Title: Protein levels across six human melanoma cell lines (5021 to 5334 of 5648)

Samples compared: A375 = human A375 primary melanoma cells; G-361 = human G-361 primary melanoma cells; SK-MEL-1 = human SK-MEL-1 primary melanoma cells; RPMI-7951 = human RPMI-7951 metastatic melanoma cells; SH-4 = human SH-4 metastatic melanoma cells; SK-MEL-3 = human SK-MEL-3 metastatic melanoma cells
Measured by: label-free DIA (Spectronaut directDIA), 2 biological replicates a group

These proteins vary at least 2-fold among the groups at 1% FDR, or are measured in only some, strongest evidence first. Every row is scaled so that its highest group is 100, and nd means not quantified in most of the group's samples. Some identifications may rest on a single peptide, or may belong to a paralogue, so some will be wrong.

symbol	protein_id	name	A375	G-361	SK-MEL-1	RPMI-7951	SH-4	SK-MEL-3
ISCA2	Q86U28	Iron-sulfur cluster assembly 2 homolog, mitochondrial	55	45	60	59	100	46
CEP78	Q5JTW2	Centrosomal protein of 78 kDa	47	49	100	29	54	55
NBN	O60934	Nibrin	79	48	78	100	74	73
CXorf38	Q8TB03	Uncharacterized protein CXorf38	87	49	66	79	99	100
PMPCB	O75439	Mitochondrial-processing peptidase subunit beta	72	85	100	49	77	96
PCGF6	Q9BYE7	Polycomb group RING finger protein 6	100	67	89	87	43	44
DHX30	Q7L2E3	ATP-dependent RNA helicase DHX30	61	93	79	37	100	96
EAF1	Q96JC9	ELL-associated factor 1	100	68	51	57	34	72
IFT46	Q9NQC8	Intraflagellar transport protein 46 homolog	82	46	25	100	35	81
HOMER2	Q9NSB8	Homer protein homolog 2	36	35	100	39	57	41
IST1	P53990	IST1 homolog	61	70	100	43	53	39
SLC25A25	Q6KCM7	Mitochondrial adenyl nucleotide antiporter SLC25A25	43	75	34	100	36	89
MAGT1	Q9H0U3	Dolichyl-diphosphooligosaccharide--protein glycosyltransferase subunit MAGT1	31	69	58	100	82	94
GOLPH3	Q9H4A6	Golgi phosphoprotein 3	46	99	100	82	55	73
ORC5	O43913	Origin recognition complex subunit 5	47	91	54	100	54	51
PDCL	Q13371	Phosducin-like protein	100	100	nd	49	40	47
NOSIP	Q9Y314	Nitric oxide synthase-interacting protein	82	100	66	77	46	50
CCDC59	Q9P031	Thyroid transcription factor 1-associated protein 26	59	100	72	47	52	74
HSD17B4	P51659	Peroxisomal multifunctional enzyme type 2	100	89	49	55	90	79
PRMT7	Q9NVM4	Protein arginine N-methyltransferase 7	52	49	100	42	97	83
GPAM	Q9HCL2	Glycerol-3-phosphate acyltransferase 1, mitochondrial	37	49	42	100	74	81
WASH6P	Q9NQA3	WAS protein family homolog 6	78	42	45	58	48	100
NUBP1	P53384	Cytosolic Fe-S cluster assembly factor NUBP1	100	48	80	45	54	63
KAT6A	Q92794	Histone acetyltransferase KAT6A	100	74	77	89	87	27
ARPC5	O15511	Actin-related protein 2/3 complex subunit 5	38	62	81	100	85	57
IFT22	Q9H7X7	Intraflagellar transport protein 22 homolog	100	47	44	60	87	77
TFDP1	Q14186	Transcription factor Dp-1	100	55	54	87	49	42
GPR39	O43194	G-protein coupled receptor 39	nd	32	nd	100	41	32
RAB5C	P51148	Ras-related protein Rab-5C	34	73	100	42	37	68
WDR18	Q9BV38	WD repeat-containing protein 18	100	67	53	59	56	45
TRIM68	Q6AZZ1	E3 ubiquitin-protein ligase TRIM68	40	80	54	nd	32	100
BLOC1S5	Q8TDH9	Biogenesis of lysosome-related organelles complex 1 subunit 5	50	51	100	39	70	47
UPF2	Q9HAU5	Regulator of nonsense transcripts 2	71	67	61	100	72	49
HYDIN	Q4G0P3	Hydrocephalus-inducing protein homolog	100	88	67	55	28	64
INTS7	Q9NVH2	Integrator complex subunit 7	100	71	48	93	64	71
PIEZO1	Q92508	Piezo-type mechanosensitive ion channel component 1	54	38	35	100	50	60
HIBCH	Q6NVY1	3-hydroxyisobutyryl-CoA hydrolase, mitochondrial	46	67	60	56	100	54
ATG4B	Q9Y4P1	Cysteine protease ATG4B	49	48	51	79	100	99
LONP2	Q86WA8	Lon protease homolog 2, peroxisomal	60	96	100	46	91	76
INTS14	Q96SY0	Integrator complex subunit 14	94	94	72	100	50	79
MFSD1	Q9H3U5	Lysosomal dipeptide transporter MFSD1	40	69	62	44	35	100
RALBP1	Q15311	RalA-binding protein 1	57	100	85	49	41	43
LYRM4	Q9HD34	LYR motif-containing protein 4	49	80	75	68	87	100
SDR39U1	Q9NRG7	Epimerase family protein SDR39U1	100	55	51	70	43	57
CDR2	Q01850	Cerebellar degeneration-related protein 2	84	73	47	100	45	90
CCNT2	O60583	Cyclin-T2	37	80	89	50	100	92
TRAM1	Q15629	Translocating chain-associated membrane protein 1	35	58	41	96	65	100
MYD88	Q99836	Myeloid differentiation primary response protein MyD88	98	96	49	88	75	100
RTN4	Q9NQC3	Reticulon-4	42	46	81	100	48	52
DDX59	Q5T1V6	Probable ATP-dependent RNA helicase DDX59	100	45	45	54	53	42
DDA1	Q9BW61	DET1- and DDB1-associated protein 1	68	100	92	46	51	75
COG1	Q8WTW3	Conserved oligomeric Golgi complex subunit 1	92	88	74	74	50	100
TCTN3	Q6NUS6	Tectonic-3	61	49	53	37	100	55
H2AC21	Q8IUE6	Histone H2A type 2-B	100	70	39	96	72	46
USP10	Q14694	Ubiquitin carboxyl-terminal hydrolase 10	99	79	100	77	93	48
SCOC	Q9UIL1	Short coiled-coil protein	47	68	100	46	67	55
SLC7A5	Q01650	Large neutral amino acids transporter small subunit 1	37	100	83	36	55	72
PHF8	Q9UPP1	Histone lysine demethylase PHF8	100	46	57	91	61	37
KLHL36	Q8N4N3	Kelch-like protein 36	96	72	100	86	95	30
TBCC	Q15814	Tubulin-specific chaperone C	62	78	91	61	100	48
RANBP1	P43487	Ran-specific GTPase-activating protein	68	79	100	50	94	57
RABGAP1L	Q5R372	Rab GTPase-activating protein 1-like	70	77	85	100	94	47
TRAPPC6B	Q86SZ2	Trafficking protein particle complex subunit 6B	92	39	100	57	57	74
FAF2	Q96CS3	FAS-associated factor 2	48	44	38	55	48	100
ATG12	O94817	Ubiquitin-like protein ATG12	75	76	58	100	43	89
SCAMP3	O14828	Secretory carrier-associated membrane protein 3	78	53	73	45	88	100
SAP130	Q9H0E3	Histone deacetylase complex subunit SAP130	90	59	49	100	54	48
LRRC8C	Q8TDW0	Volume-regulated anion channel subunit LRRC8C	64	97	98	62	41	100
CPTP	Q5TA50	Ceramide-1-phosphate transfer protein	29	75	100	44	48	59
CENPK	Q9BS16	Centromere protein K	48	50	100	85	79	50
COX14	Q96I36	Cytochrome c oxidase assembly protein COX14	31	90	65	61	62	100
PLD1	Q13393	Phospholipase D1	42	90	91	100	60	68
ATP11B	Q9Y2G3	Phospholipid-transporting ATPase IF	52	58	57	100	76	44
RFT1	Q96AA3	Man(5)GlcNAc(2)-PP-dolichol translocation protein RFT1	40	37	31	83	58	100
ZNRD2	O60232	Protein ZNRD2	100	59	49	49	42	47
SCYL3	Q8IZE3	Protein-associating with the carboxyl-terminal domain of ezrin	59	100	46	38	61	68
RALGAPA1	Q6GYQ0	Ral GTPase-activating protein subunit alpha-1	100	76	87	48	80	39
NTHL1	P78549	Endonuclease III-like protein 1	100	57	46	89	52	42
SZT2	Q5T011	KICSTOR complex protein SZT2	100	78	53	50	40	66
ICMT	O60725	Protein-S-isoprenylcysteine O-methyltransferase	33	51	65	98	45	100
AUP1	Q9Y679	Lipid droplet-regulating VLDL assembly factor AUP1	29	54	54	53	100	81
TENT4B	Q8NDF8	Terminal nucleotidyltransferase 4B	100	61	56	59	58	39
DVL1/DVL1P1	O14640	Segment polarity protein dishevelled homolog DVL-1	57	36	82	33	100	44
TBCEL	Q5QJ74	Tubulin-specific chaperone cofactor E-like protein	91	43	90	67	46	100
POP7	O75817	Ribonuclease P protein subunit p20	76	90	31	80	67	100
NF2	P35240	Merlin	62	61	100	81	47	88
MED30	Q96HR3	Mediator of RNA polymerase II transcription subunit 30	100	56	51	71	66	48
FAM177A1	Q8N128	Protein FAM177A1	45	78	55	100	75	92
MRTFA	Q969V6	Myocardin-related transcription factor A	42	71	100	82	72	67
TRIM24	O15164	Transcription intermediary factor 1-alpha	59	47	100	74	78	71
WASHC2C	Q9Y4E1	WASH complex subunit 2C	70	75	50	69	79	100
MTMR3	Q13615	Phosphatidylinositol-3,5-bisphosphate 3-phosphatase MTMR3	37	78	100	36	27	71
BZW1	Q7L1Q6	eIF5-mimic protein 2	47	88	71	100	85	53
SLC25A5	P05141	ADP/ATP translocase 2	46	44	100	38	67	58
SGF29	Q96ES7	SAGA-associated factor 29	100	52	48	76	48	67
TMBIM6	P55061	Bax inhibitor 1	40	47	46	100	92	40
CROCC	Q5TZA2	Rootletin	76	41	70	41	100	42
NCOA5	Q9HCD5	Nuclear receptor coactivator 5	99	51	64	99	48	100
SF3A1	Q15459	Splicing factor 3A subunit 1	90	69	65	100	56	48
CENPS	Q8N2Z9	Centromere protein S	36	38	61	90	100	45
MORF4L2	Q15014	Mortality factor 4-like protein 2	60	77	73	60	43	100
ANKRD20A12P	Q8NF67	Putative ankyrin repeat domain-containing protein 20A12 pseudogene	nd	42	100	nd	nd	31
ZNF462	Q96JM2	Zinc finger protein 462	56	49	43	100	60	30
XRN1	Q8IZH2	5'-3' exoribonuclease 1	66	50	54	100	95	55
SCAMP4	Q969E2	Secretory carrier-associated membrane protein 4	45	82	100	80	82	78
ZFYVE9	O95405	Zinc finger FYVE domain-containing protein 9	45	66	59	100	53	31
SRP19	P09132	Signal recognition particle 19 kDa protein	88	49	55	86	88	100
THOC7	Q6I9Y2	THO complex subunit 7	93	100	50	97	64	65
FADD	Q13158	FAS-associated death domain protein	83	92	48	44	49	100
SACM1L	Q9NTJ5	Phosphatidylinositol-3-phosphatase SAC1	35	69	77	55	61	100
MBD3	O95983	Methyl-CpG-binding domain protein 3	100	51	45	68	72	53
CENPO	Q9BU64	Centromere protein O	40	49	53	100	85	51
B3GLCT	Q6Y288	Beta-1,3-glucosyltransferase	47	62	91	75	100	96
MED14	O60244	Mediator of RNA polymerase II transcription subunit 14	100	66	60	79	63	48
LYSMD1	Q96S90	LysM and putative peptidoglycan-binding domain-containing protein 1	100	46	41	36	53	58
MEX3C	Q5U5Q3	RNA-binding E3 ubiquitin-protein ligase MEX3C	63	92	67	80	100	45
HPF1	Q9NWY4	Histone PARylation factor 1	57	66	66	100	76	47
NOL6	Q9H6R4	Nucleolar protein 6	100	77	49	53	57	47
EHMT1	Q9H9B1	Histone-lysine N-methyltransferase EHMT1	90	92	78	100	67	50
ANKRD17	O75179	Ankyrin repeat domain-containing protein 17	98	83	100	42	79	65
ILRUN	Q9H6K1	Protein ILRUN	60	63	81	65	100	32
RB1CC1	Q8TDY2	RB1-inducible coiled-coil protein 1	84	74	100	74	98	48
BLOC1S1	P78537	Biogenesis of lysosome-related organelles complex 1 subunit 1	81	73	100	48	70	79
SLC39A11	Q8N1S5	Zinc transporter ZIP11	45	79	100	90	51	38
OSTC	Q9NRP0	Oligosaccharyltransferase complex subunit OSTC	34	42	46	100	64	86
CYLD	Q9NQC7	Ubiquitin carboxyl-terminal hydrolase CYLD	83	44	100	93	67	43
ENTPD1	P49961	Ectonucleoside triphosphate diphosphohydrolase 1	71	39	28	100	74	39
ITSN1	Q15811	Intersectin-1	64	53	45	100	49	45
ZNF281	Q9Y2X9	Zinc finger protein 281	40	51	32	73	100	60
METTL2B	Q6P1Q9	tRNA N(3)-cytidine methyltransferase METTL2B	83	100	93	50	79	64
CNIH4	Q9P003	Protein cornichon homolog 4	100	40	62	68	92	97
HDGFL3	Q9Y3E1	Hepatoma-derived growth factor-related protein 3	60	45	100	84	56	95
CRTC2	Q53ET0	CREB-regulated transcription coactivator 2	100	63	56	46	70	50
KCTD9	Q7L273	BTB/POZ domain-containing protein KCTD9	46	56	75	74	67	100
GAB1	Q13480	GRB2-associated-binding protein 1	69	59	38	82	100	83
CARD19	Q96LW7	Caspase recruitment domain-containing protein 19	85	100	57	81	41	60
UNC5B	Q8IZJ1	Netrin receptor UNC5B	82	nd	50	100	nd	41
PRPF18	Q99633	Pre-mRNA-splicing factor 18	60	52	63	100	62	41
EXOSC9	Q06265	Exosome complex component RRP45	100	57	53	79	49	47
GTF2F1	P35269	General transcription factor IIF subunit 1	89	82	68	71	50	100
ZFP64	Q9NTW7	Zinc finger protein 64	100	42	99	75	52	42
KLHL12	Q53G59	Kelch-like protein 12	35	66	33	32	50	100
PAK1IP1	Q9NWT1	p21-activated protein kinase-interacting protein 1	100	78	42	74	56	44
COX17	Q14061	Cytochrome c oxidase copper chaperone	100	78	86	35	78	72
SLC30A1	Q9Y6M5	Proton-coupled zinc antiporter SLC30A1	63	45	63	100	96	69
KLHDC3	Q9BQ90	Kelch domain-containing protein 3	34	42	67	52	100	61
DENR	O43583	Density-regulated protein	84	69	100	42	50	58
NEURL4	Q96JN8	Neuralized-like protein 4	43	43	48	29	64	100
GLRX	P35754	Glutaredoxin-1	89	38	100	33	84	32
ARL2	P36404	ADP-ribosylation factor-like protein 2	57	63	100	47	79	67
DKC1	O60832	H/ACA ribonucleoprotein complex subunit DKC1	100	73	71	58	41	75
LSM1	O15116	U6 snRNA-associated Sm-like protein LSm1	48	48	100	83	56	83
GPT2	Q8TD30	Alanine aminotransferase 2	100	40	50	79	86	84
RPF1	Q9H9Y2	Ribosome production factor 1	51	100	51	46	40	62
R3HCC1L	Q7Z5L2	Coiled-coil domain-containing protein R3HCC1L	69	100	63	41	40	43
NOP14	P78316	Nucleolar protein 14	91	66	100	50	60	58
TBC1D23	Q9NUY8	TBC1 domain family member 23	63	91	49	100	60	90
MED20	Q9H944	Mediator of RNA polymerase II transcription subunit 20	100	65	55	59	55	46
DNAJC30	Q96LL9	DnaJ homolog subfamily C member 30, mitochondrial	33	64	59	37	61	100
SLC12A4	Q9UP95	Solute carrier family 12 member 4	49	46	100	93	58	91
TAOK2	Q9UL54	Serine/threonine-protein kinase TAO2	47	64	60	100	82	84
THNSL1	Q8IYQ7	Threonine synthase-like 1	90	48	100	74	73	97
TGOLN2	O43493	Trans-Golgi network integral membrane protein 2	47	93	60	100	85	87
TMEM127	O75204	Transmembrane protein 127	nd	44	66	36	38	100
CASP9	P55211	Caspase-9	100	85	77	42	77	66
SOWAHC	Q53LP3	Ankyrin repeat domain-containing protein SOWAHC	44	60	96	61	100	46
NPTN	Q9Y639	Neuroplastin	45	82	48	94	100	50
PXMP2	Q9NR77	Peroxisomal membrane protein 2	100	34	44	97	60	45
PTDSS1	P48651	Phosphatidylserine synthase 1	42	33	51	77	100	65
MPC2	O95563	Mitochondrial pyruvate carrier 2	33	51	100	66	47	69
H2AC20/H2AC18	Q16777	Histone H2A type 2-C	99	59	85	100	78	50
REEP4	Q9H6H4	Receptor expression-enhancing protein 4	32	85	81	84	65	100
RBFA	Q8N0V3	Putative ribosome-binding factor A, mitochondrial	74	85	82	46	100	73
ARHGAP10	A1A4S6	Rho GTPase-activating protein 10	63	47	53	100	38	45
GORASP1	Q9BQQ3	Golgi reassembly-stacking protein 1	58	100	46	54	41	51
EP400P1	Q6ZTU2	Putative EP400-like protein	100	34	38	47	40	59
PUM2	Q8TB72	Pumilio homolog 2	62	66	69	50	100	56
SEC22A	Q96IW7	Vesicle-trafficking protein SEC22a	40	61	52	100	55	59
HSP90AB4P	Q58FF6	Putative heat shock protein HSP 90-beta 4	62	84	60	44	100	64
SRSF11	Q05519	Serine/arginine-rich splicing factor 11	70	51	36	100	46	63
N4BP1	O75113	NEDD4-binding protein 1	68	37	100	52	58	57
SLC25A15	Q9Y619	Mitochondrial ornithine transporter 1	100	54	37	66	54	53
SNUPN	O95149	Snurportin-1	100	64	66	80	53	44
ROBO1	Q9Y6N7	Roundabout homolog 1	68	39	78	84	83	100
FOXP4	Q8IVH2	Forkhead box protein P4	93	34	67	82	100	48
PATL1	Q86TB9	Protein PAT1 homolog 1	50	70	93	100	91	75
SIRT2	Q8IXJ6	NAD-dependent protein deacetylase sirtuin-2	59	50	100	60	65	81
SLC25A52/SLC25A51	Q3SY17	Mitochondrial nicotinamide adenine dinucleotide transporter SLC25A52	77	91	44	68	100	34
WDR20	Q8TBZ3	WD repeat-containing protein 20	80	72	45	90	88	100
STMN1	P16949	Stathmin	82	54	97	100	87	41
TM2D1	Q9BX74	TM2 domain-containing protein 1	44	100	63	75	96	70
COX7A2L	O14548	Cytochrome c oxidase subunit 7A2-like, mitochondrial	48	84	66	59	100	71
RAB3A	P20336	Ras-related protein Rab-3A	32	64	100	62	84	52
RPAP3	Q9H6T3	RNA polymerase II-associated protein 3	100	59	60	48	51	70
ANKRD13C	Q8N6S4	Ankyrin repeat domain-containing protein 13C	nd	nd	nd	nd	29	100
MFSD5	Q6N075	Molybdate-anion transporter	35	38	39	45	66	100
GOSR1	O95249	Golgi SNAP receptor complex member 1	64	82	93	100	47	94
MIX23	Q4VC31	Protein MIX23	85	92	43	100	87	72
GPD2	P43304	Glycerol-3-phosphate dehydrogenase, mitochondrial	44	86	100	55	79	70
TUBA3C/TUBA3D	P0DPH7	Tubulin alpha-3C chain	44	100	40	92	51	47
TUBA1C	Q9BQE3	Tubulin alpha-1C chain	43	100	33	74	70	36
LRIF1	Q5T3J3	Ligand-dependent nuclear receptor-interacting factor 1	32	64	70	100	61	85
INTS15	Q96N11	Integrator complex subunit 15	88	67	47	100	59	82
SENP2	Q9HC62	Sentrin-specific protease 2	35	100	46	71	88	59
ALG10/ALG10B	Q5BKT4	Dol-P-Glc:Glc(2)Man(9)GlcNAc(2)-PP-Dol alpha-1,2-glucosyltransferase	63	42	31	100	78	67
ESD	P10768	S-formylglutathione hydrolase	100	69	75	70	81	49
SNED1	Q8TER0	Sushi, nidogen and EGF-like domain-containing protein 1	nd	nd	100	76	30	nd
DUS1L	Q6P1R4	tRNA-dihydrouridine(16/17) synthase [NAD(P)(+)]-like	57	95	94	47	100	77
MMTAG2	Q9BU76	Multiple myeloma tumor-associated protein 2	100	35	52	46	74	63
RNF20	Q5VTR2	E3 ubiquitin-protein ligase BRE1A	64	49	74	100	67	62
WDFY2	Q96P53	WD repeat and FYVE domain-containing protein 2	35	100	36	94	52	97
IPO8	O15397	Importin-8	100	65	62	47	56	75
PRR12	Q9ULL5	Proline-rich protein 12	85	66	63	100	55	36
CENPU	Q71F23	Centromere protein U	43	54	87	79	100	65
CDKN2B	P42772	Cyclin-dependent kinase 4 inhibitor B	nd	66	58	100	nd	39
WRAP73	Q9P2S5	WD repeat-containing protein WRAP73	100	40	43	55	42	42
DCUN1D4	Q92564	DCN1-like protein 4	41	45	88	56	67	100
HSBP1	O75506	Heat shock factor-binding protein 1	100	52	66	66	48	35
WASHC2A	Q641Q2	WASH complex subunit 2A	62	72	46	64	78	100
SCO1	O75880	Protein SCO1 homolog, mitochondrial	100	36	36	47	47	71
RHOT2	Q8IXI1	Mitochondrial Rho GTPase 2	100	51	70	53	34	45
ACTR8	Q9H981	Actin-related protein 8	66	100	64	59	47	76
RBM10	P98175	RNA-binding protein 10	77	49	54	100	52	50
ATP5F1C	P36542	ATP synthase F(1) complex subunit gamma, mitochondrial	45	57	100	61	51	53
SLC25A1	P53007	Tricarboxylate transport protein, mitochondrial	34	41	45	51	100	62
NOL7	Q9UMY1	U3 small nucleolar RNA-associated protein NOL7	80	100	76	49	77	55
ABL1	P00519	Tyrosine-protein kinase ABL1	55	100	46	37	32	34
UBP1	Q9NZI7	Upstream-binding protein 1	100	85	47	87	82	76
QPCTL	Q9NXS2	Glutaminyl-peptide cyclotransferase-like protein	61	96	37	100	54	52
RNF213	Q63HN8	E3 ubiquitin-protein ligase RNF213	38	51	30	48	60	100
FEM1B	Q9UK73	Protein fem-1 homolog B	43	66	82	59	89	100
FAR1	Q8WVX9	Fatty acyl-CoA reductase 1	76	100	90	46	93	56
TMED1	Q13445	Transmembrane emp24 domain-containing protein 1	87	51	46	100	73	74
TRIM41	Q8WV44	E3 ubiquitin-protein ligase TRIM41	54	47	57	43	71	100
SIK3	Q9Y2K2	Serine/threonine-protein kinase SIK3	80	43	74	75	87	100
TRMT1	Q9NXH9	tRNA (guanine(26)-N(2))-dimethyltransferase	100	63	41	60	60	61
CARNMT1	Q8N4J0	Carnosine N-methyltransferase	64	100	55	44	56	73
SEC61B	P60468	Protein transport protein Sec61 subunit beta	38	49	39	100	59	60
GYG1	P46976	Glycogenin-1	70	54	100	50	66	70
RAP1B	P61224	Ras-related protein Rap-1b	40	48	37	67	56	100
ABCB6	Q9NP58	ATP-binding cassette sub-family B member 6	60	36	45	78	75	100
MOV10	Q9HCE1	Helicase MOV-10	72	100	48	73	84	75
CRBN	Q96SW2	Protein cereblon	65	80	100	75	47	83
RMC1	Q96DM3	Regulator of MON1-CCZ1 complex	71	67	100	53	54	50
PCLO	Q9Y6V0	Protein piccolo	37	68	100	36	86	40
IQSEC1	Q6DN90	IQ motif and SEC7 domain-containing protein 1	78	75	45	100	91	65
SLC35A4	L0R6Q1	SLC35A4 upstream open reading frame protein	38	60	92	46	100	98
FBXO38	Q6PIJ6	F-box only protein 38	69	37	100	72	88	83
COX20	Q5RI15	Cytochrome c oxidase assembly protein COX20, mitochondrial	35	36	100	55	62	42
LIG4	P49917	DNA ligase 4	84	100	78	53	52	46
ZNF830	Q96NB3	Zinc finger protein 830	53	62	77	82	35	100
AMBRA1	Q9C0C7	Activating molecule in BECN1-regulated autophagy protein 1	56	87	100	47	55	73
RCL1	Q9Y2P8	RNA 3'-terminal phosphate cyclase-like protein	100	90	75	78	97	49
EAPP	Q56P03	E2F-associated phosphoprotein	64	39	75	59	69	100
TPM3	P06753	Tropomyosin alpha-3 chain	48	100	61	62	66	99
FEZ2	Q9UHY8	Fasciculation and elongation protein zeta-2	45	100	43	57	52	85
SP3	Q02447	Transcription factor Sp3	58	58	80	100	63	45
FIRRM	Q9NSG2	FIGNL1-interacting regulator of recombination and mitosis	39	80	89	64	100	80
RPP21	Q9H633	Ribonuclease P protein subunit p21	38	48	42	100	55	68
IFT70A/IFT70B	Q86WT1	Intraflagellar transport protein 70A	100	40	40	76	47	48
TCAF1	Q9Y4C2	TRPM8 channel-associated factor 1	38	99	97	57	100	60
MRPL12	P52815	Large ribosomal subunit protein bL12m	51	51	100	48	70	59
TANK	Q92844	TRAF family member-associated NF-kappa-B activator	55	60	100	89	68	49
STRN4	Q9NRL3	Striatin-4	69	46	100	87	75	71
PFDN2	Q9UHV9	Prefoldin subunit 2	100	87	49	49	55	54
VPS39	Q96JC1	Vam6/Vps39-like protein	85	100	100	48	46	93
DUS2	Q9NX74	tRNA-dihydrouridine(20) synthase [NAD(P)+]-like	89	46	59	64	100	50
PPP2R2D	Q66LE6	Serine/threonine-protein phosphatase 2A 55 kDa regulatory subunit B delta isoform	64	55	100	55	45	69
LDLRAP1	Q5SW96	Low density lipoprotein receptor adapter protein 1	48	51	84	53	100	49
TMX1	Q9H3N1	Thioredoxin-related transmembrane protein 1	37	42	61	100	87	82
CAPN7	Q9Y6W3	Calpain-7	100	73	47	62	41	59
TFPT	P0C1Z6	TCF3 fusion partner	64	48	100	76	56	74
SCAND1	P57086	SCAN domain-containing protein 1	61	34	75	57	32	100
LAMTOR4	Q0VGL1	Ragulator complex protein LAMTOR4	54	74	74	49	80	100
METTL18	O95568	Histidine protein methyltransferase 1 homolog	100	82	68	57	90	45
PIGK	Q92643	GPI-anchor transamidase	41	44	47	88	67	100
MTNAP1	Q9BSJ5	Mitochondrial nucleoid-associated protein 1	30	48	100	35	52	75
NUCKS1	Q9H1E3	Nuclear ubiquitous casein and cyclin-dependent kinase substrate 1	100	40	43	57	49	53
RBM47	A0AV96	RNA-binding protein 47	97	74	42	100	38	54
RMI1	Q9H9A7	RecQ-mediated genome instability protein 1	43	38	40	89	100	65
DST	Q03001	Dystonin	66	74	39	100	46	36
ASF1A	Q9Y294	Histone chaperone ASF1A	59	35	36	100	33	48
TRMT61B	Q9BVS5	tRNA (adenine(58)-N(1))-methyltransferase, mitochondrial	62	100	53	45	70	99
PKP4	Q99569	Plakophilin-4	48	100	81	78	95	38
USP42	Q9H9J4	Ubiquitin carboxyl-terminal hydrolase 42	81	82	62	100	35	54
FAM117B	Q6P1L5	Protein FAM117B	100	90	74	47	90	67
RPS29	P62273	Small ribosomal subunit protein uS14	85	61	54	100	73	42
MKLN1	Q9UL63	Muskelin	48	72	70	46	88	100
ARID5B	Q14865	AT-rich interactive domain-containing protein 5B	40	44	80	65	100	64
EHMT2	Q96KQ7	Histone-lysine N-methyltransferase EHMT2	96	84	80	100	74	43
RBL2	Q08999	Retinoblastoma-like protein 2	93	69	70	100	38	49
MTX3	Q5HYI7	Metaxin-3	100	49	81	66	95	75
AVEN	Q9NQS1	Cell death regulator Aven	92	89	100	97	95	48
FDX2	Q6P4F2	Ferredoxin-2, mitochondrial	70	40	90	100	75	90
RAB6A	P20340	Ras-related protein Rab-6A	49	64	84	100	49	78
SAR1A	Q9NR31	Small COPII coat GTPase SAR1A	42	56	49	100	61	68
GLYR1	Q49A26	Cytokine-like nuclear factor N-PAC	100	46	91	92	78	53
EPB41L1	Q9H4G0	Band 4.1-like protein 1	87	100	47	71	70	77
POGK	Q9P215	Pogo transposable element with KRAB domain	100	90	50	69	93	81
CYB561A3	Q8NBI2	Lysosomal membrane ascorbate-dependent ferrireductase CYB561A3	39	60	66	70	38	100
EBP	Q15125	3-beta-hydroxysteroid-Delta(8),Delta(7)-isomerase	36	42	76	78	58	100
MTERF4	Q7Z6M4	Transcription termination factor 4, mitochondrial	40	55	54	54	100	70
RSBN1	Q5VWQ0	Lysine-specific demethylase 9	87	53	60	100	53	46
RRP1	P56182	Ribosomal RNA processing protein 1 homolog A	45	100	45	58	40	87
CHD4	Q14839	Chromodomain-helicase-DNA-binding protein 4	100	44	64	62	63	57
AP1S3	Q96PC3	AP-1 complex subunit sigma-3	nd	35	100	nd	38	nd
MED28	Q9H204	Mediator of RNA polymerase II transcription subunit 28	100	61	61	69	60	42
RHBDD1	Q8TEB9	Rhomboid-related protein 4	32	42	78	100	44	56
CLIP1	P30622	CAP-Gly domain-containing linker protein 1	47	78	45	58	87	100
PHYH	O14832	Phytanoyl-CoA dioxygenase, peroxisomal	41	59	83	100	65	53
AP4S1	Q9Y587	AP-4 complex subunit sigma-1	100	71	57	81	93	47
PICK1	Q9NRD5	PRKCA-binding protein	75	59	80	nd	46	100
PYROXD1	Q8WU10	Pyridine nucleotide-disulfide oxidoreductase domain-containing protein 1	94	78	100	42	90	56
CCDC51	Q96ER9	Mitochondrial potassium channel	80	92	41	40	43	100